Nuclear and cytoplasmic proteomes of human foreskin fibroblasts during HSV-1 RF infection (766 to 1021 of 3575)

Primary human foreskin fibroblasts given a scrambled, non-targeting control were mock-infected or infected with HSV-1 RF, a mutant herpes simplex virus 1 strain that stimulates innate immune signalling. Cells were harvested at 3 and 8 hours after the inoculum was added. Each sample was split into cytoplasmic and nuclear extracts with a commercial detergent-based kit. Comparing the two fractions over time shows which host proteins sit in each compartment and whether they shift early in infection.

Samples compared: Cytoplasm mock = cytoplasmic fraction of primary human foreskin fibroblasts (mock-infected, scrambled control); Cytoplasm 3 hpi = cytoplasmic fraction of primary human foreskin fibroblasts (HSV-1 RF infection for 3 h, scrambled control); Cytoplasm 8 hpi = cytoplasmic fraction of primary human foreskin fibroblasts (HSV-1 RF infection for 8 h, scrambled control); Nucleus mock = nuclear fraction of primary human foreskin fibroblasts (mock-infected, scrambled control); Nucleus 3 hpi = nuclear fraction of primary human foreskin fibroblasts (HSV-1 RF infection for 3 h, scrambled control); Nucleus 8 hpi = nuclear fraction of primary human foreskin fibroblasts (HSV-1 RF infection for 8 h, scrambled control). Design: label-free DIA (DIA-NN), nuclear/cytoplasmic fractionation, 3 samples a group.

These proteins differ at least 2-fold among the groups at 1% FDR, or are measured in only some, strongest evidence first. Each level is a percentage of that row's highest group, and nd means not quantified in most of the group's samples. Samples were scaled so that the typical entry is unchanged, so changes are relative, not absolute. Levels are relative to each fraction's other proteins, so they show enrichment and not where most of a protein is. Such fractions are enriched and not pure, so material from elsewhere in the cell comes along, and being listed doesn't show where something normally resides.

gene	Cytoplasm mock	Cytoplasm 3 hpi	Cytoplasm 8 hpi	Nucleus mock	Nucleus 3 hpi	Nucleus 8 hpi
RPP38	17	15	20	92	100	65
ANXA11	97	95	100	10	10	21
SUPT5H	18	19	20	94	85	100
PNP	84	87	100	12	nd	14
DNAJA3	18	17	16	70	81	100
TUBB3	92	75	100	5	8	16
PROCR	10	9	7	86	100	85
LYN	8	6	5	100	94	90
YWHAG	93	98	100	17	15	22
HS1BP3	82	100	82	14	11	21
YWHAQ	85	97	100	15	15	18
PTMA	80	100	93	5	5	10
APEX1	91	100	98	11	8	17
MPDU1	94	91	100	18	17	9
COTL1	96	100	94	12	13	12
SCAF4	13	16	23	100	63	15
ACADVL	96	100	99	9	9	13
MARCKS	54	100	36	6	3	5
MGAT2	17	19	21	100	79	95
TALDO1	99	95	100	5	10	8
SLC26A2	5	nd	nd	82	92	100
VIRMA	7	9	14	100	96	63
DNASE1L1	9	nd	9	76	100	92
VDAC1	12	11	11	52	73	100
CDV3	81	100	91	7	nd	10
RCOR3	8	9	nd	100	97	59
UBXN1	88	100	80	6	6	14
MAPRE1	93	96	100	10	14	17
AP2A2	18	18	17	58	64	100
HINT1	99	96	100	9	7	9
AHCY	100	96	95	14	15	18
DIMT1	15	15	19	100	97	56
SETD1A	nd	nd	8	90	100	33
TMA7	100	93	96	6	nd	5
S100A16	88	94	100	7	7	7
YARS1	95	100	97	11	11	15
TMEM185B	9	nd	nd	96	100	100
FRMD6	35	25	13	100	75	58
SERPINH1	100	89	90	17	11	13
FASN	98	95	100	11	13	15
NSDHL	93	93	100	12	13	17
PCNA	19	19	15	28	17	100
ACTA1	11	10	13	76	80	100
YWHAZ	95	100	96	16	14	17
RPS6KA3	99	100	84	33	20	17
TMX1	92	100	96	13	9	17
PSMD5	98	95	100	13	10	11
ARHGAP1	96	92	100	12	13	15
NOP10	6	5	6	67	100	92
SNRNP27	7	nd	11	92	100	50
PNN	4	nd	3	100	86	96
ACTR8	12	7	11	78	100	44
MCM6	17	18	18	70	82	100
LAS1L	12	nd	6	91	100	80
ANXA2	98	94	100	13	15	30
RBM28	nd	nd	8	90	100	70
ETF1	93	100	96	12	14	22
MEN1	67	nd	9	96	100	80
TIMP1	100	26	7	13	nd	nd
LMCD1	98	100	94	9	14	20
SH3BGRL3	85	100	91	13	11	16
GTF3C4	17	18	23	99	100	60
ATP6V1A	16	17	17	84	77	100
FBXO42	9	9	11	100	94	nd
OLA1	95	98	100	8	9	9
GFPT1	96	94	100	18	19	20
NOMO1	98	97	100	16	12	20
TARS1	94	97	100	9	9	18
COPA	95	92	100	16	14	16
PHGDH	91	89	100	17	18	19
ARPC4	18	14	16	52	76	100
SNX2	100	84	94	9	29	24
ANXA7	100	98	99	9	12	20
DNM1L	97	99	100	12	17	18
MICOS13	18	16	16	78	80	100
PNO1	14	15	20	91	100	69
FHL2	98	93	100	15	16	23
AP2S1	17	16	15	70	71	100
SERPINB6	96	91	100	11	19	24
MBD3	nd	nd	7	100	90	31
CDC20	6	4	12	nd	8	100
LSS	99	92	100	9	13	23
LGALS8	12	10	nd	100	96	90
MRGPRF	6	6	8	100	90	97
EED	12	12	12	96	100	94
RRP1B	8	8	17	87	100	73
GOT1	93	88	100	nd	7	6
MAPK1	97	97	100	16	20	22
CHERP	13	15	18	85	100	49
AQR	7	10	15	90	100	39
SRRT	15	17	15	65	71	100
HNRNPK	19	21	21	89	100	82
SCARB2	100	90	98	15	12	21
POLR2H	14	16	18	94	100	77
HNRNPH2	14	18	22	90	89	100
EEF1A1	100	88	90	13	12	17
ATP6V1H	19	17	19	83	81	100
AP2B1	18	18	19	64	74	100
MGST3	9	7	9	67	100	89
ZMYM2	nd	nd	8	89	100	52
CDC27	21	18	26	95	100	55
HSPA5	95	91	100	22	15	21
CAPZB	21	20	19	56	80	100
NAGK	89	95	100	14	19	23
PAF1	13	15	19	100	85	41
PGAM5	15	17	18	75	80	100
ACAT1	86	100	80	12	10	12
CCNY	6	nd	8	76	84	100
PLOD2	91	86	100	17	11	15
PCYOX1	100	83	97	8	9	12
INTS11	6	6	9	87	100	38
LSM4	12	7	20	86	100	34
PBDC1	100	93	96	12	12	13
ADH5	100	100	86	14	13	22
MTCH1	14	11	14	64	89	100
NARS1	93	100	91	15	12	17
EIF4G1	100	97	92	19	13	22
VPS29	94	96	100	13	8	13
ATP5MG	82	79	100	14	6	12
CARM1	90	93	100	11	9	16
CSGALNACT2	14	11	13	93	100	81
CCN2	37	23	11	100	50	21
B3GNT9	13	12	11	100	93	86
CAD	97	97	100	15	17	16
SIPA1L1	13	13	nd	59	69	100
RCN1	88	100	74	13	8	12
COL6A2	39	26	12	100	75	86
COPZ1	92	98	100	17	13	14
FLNA	95	89	100	14	20	28
TXNL4A	9	nd	23	82	100	57
TAX1BP3	76	100	74	9	9	10
CCT8	98	100	96	28	22	16
B3GALT6	8	8	8	100	70	99
AHSA1	94	100	87	13	11	16
TOMM40	12	10	10	48	64	100
C1GALT1	11	16	13	92	88	100
LAMTOR2	20	20	21	100	93	91
UGP2	96	96	100	10	15	14
GLS	100	94	92	11	nd	11
COL1A2	100	61	10	64	10	10
CNN3	97	99	100	13	13	20
PGM2	93	100	90	nd	10	12
DDX52	10	nd	nd	89	100	94
CDC37	95	100	85	17	13	28
SUMO2	16	11	8	65	65	100
RBM15	16	20	23	84	100	76
PRDX4	95	87	100	10	9	12
TCERG1	15	18	21	100	79	35
MYH9	12	15	17	100	64	30
API5	18	20	24	100	93	49
UBTD2/UBTD1	13	13	17	100	85	99
PEX14	16	21	16	100	84	88
AHCYL1/AHCYL2	100	96	89	15	12	16
MED15	15	13	13	86	100	59
ATAD1	16	17	16	63	77	100
P4HA2	100	100	100	33	16	26
ETFB	92	100	93	15	14	19
NIBAN2	98	94	100	16	16	16
SEC24C	97	95	100	12	11	11
COPB2	100	92	98	14	15	17
TCP1	99	99	100	25	24	17
ARMCX2	19	20	18	94	95	100
PA2G4	96	91	100	21	14	21
RPS10	87	100	91	36	17	25
CD276	95	100	96	13	11	16
RACK1	100	95	97	22	14	35
NOP14	nd	nd	5	92	100	68
SYNCRIP	17	17	16	86	90	100
S100A13	83	100	75	12	10	12
PARVA	96	100	100	16	13	23
PPIE	6	11	9	100	61	43
LAMTOR1	19	15	20	78	100	82
COPS3	100	100	100	44	27	16
LAMTOR4	12	12	8	82	90	100
MRPL39	92	100	96	29	9	22
SND1	96	99	100	21	15	26
NCK1	87	100	76	11	15	23
SPR	97	97	100	5	9	nd
TUFM	97	100	98	15	14	16
MTAP	81	100	87	11	nd	19
POLR2I	12	10	16	100	88	84
YWHAB	78	100	83	16	13	15
KRR1	7	nd	7	100	92	84
ATP6V1E1	17	21	18	88	78	100
MCTS1	92	98	100	15	15	23
CELF1	18	11	15	74	100	63
ATP6V1D	19	20	19	81	82	100
RBBP7	15	12	25	83	100	52
GSPT2	93	100	81	11	6	10
SAR1A	94	100	94	18	21	18
ABCC1	20	21	25	97	100	90
HS2ST1	20	16	17	100	89	84
TOMM70	16	17	15	41	66	100
PLD3	100	91	56	24	12	14
PYM1	79	100	94	18	9	22
CDC73	16	17	22	100	86	30
PTGES3	88	100	77	12	12	16
KRT19	4	5	3	78	90	100
MRE11	18	16	23	97	100	57
UBE2L3	89	100	95	10	15	10
SNTB1	16	17	26	72	83	100
CCT7	98	93	100	27	25	19
BTF3	84	100	78	12	7	19
CD63	94	82	100	17	6	14
TRIM25	95	94	100	24	13	22
INPP5A	16	17	16	82	95	100
EIF4H	88	100	81	9	13	50
ATP5PO	97	80	100	16	7	16
APMAP	100	94	100	13	12	18
SMARCD1	nd	nd	10	86	100	36
ZC3H11A	nd	nd	5	100	92	64
GMNN	nd	4	1	45	62	100
POLR1G	12	14	17	89	100	82
FUT8	13	14	13	100	77	83
PPIL1	18	19	17	100	92	43
YWHAE	91	100	82	20	19	26
XPNPEP3	91	89	100	13	17	21
RAD50	17	19	22	97	100	59
CAND1	94	94	100	20	23	29
CMPK1	98	100	98	7	7	9
ROCK1	7	7	6	100	37	nd
GTF2F1	94	100	93	10	nd	nd
TSN	89	92	100	12	14	13
PDCD11	nd	24	2	84	99	100
CABIN1	17	12	18	86	100	96
TMX3	96	98	100	11	10	14
NIPSNAP2	96	85	100	9	nd	nd
RPP30	13	13	17	88	100	51
SCARF2	14	9	12	94	100	89
HSPA4	89	100	80	16	14	16
GSS	90	89	100	12	nd	nd
SEC31A	97	94	100	10	19	15
CHAF1B	3	3	nd	76	80	100
CARS1	87	100	90	16	15	18
NSFL1C	91	100	98	17	16	18
FH	100	99	98	8	17	19
DMD/UTRN	19	10	14	100	98	99
RP2	19	19	22	89	96	100
MTA3	nd	nd	6	100	99	54
ARL6IP5	94	100	85	16	14	20
XPNPEP1	92	98	100	17	10	26
RPSA	90	96	100	25	15	35
RDH11	87	90	100	11	14	17
RAVER1	16	19	15	83	100	81
PLPP1	17	12	16	80	71	100
IPO9	90	96	100	13	16	21
TTYH3	96	95	100	18	9	14
EHMT2	nd	nd	11	100	88	58
LTA4H	92	97	100	nd	5	11
BZW1	100	97	95	21	18	26
CCT3	97	98	100	27	24	17
MKI67	8	7	nd	87	84	100
CORO2B	9	2	nd	80	95	100
HK1	14	12	13	41	55	100
HERC4	94	95	100	22	14	17
SPTY2D1	10	nd	nd	82	88	100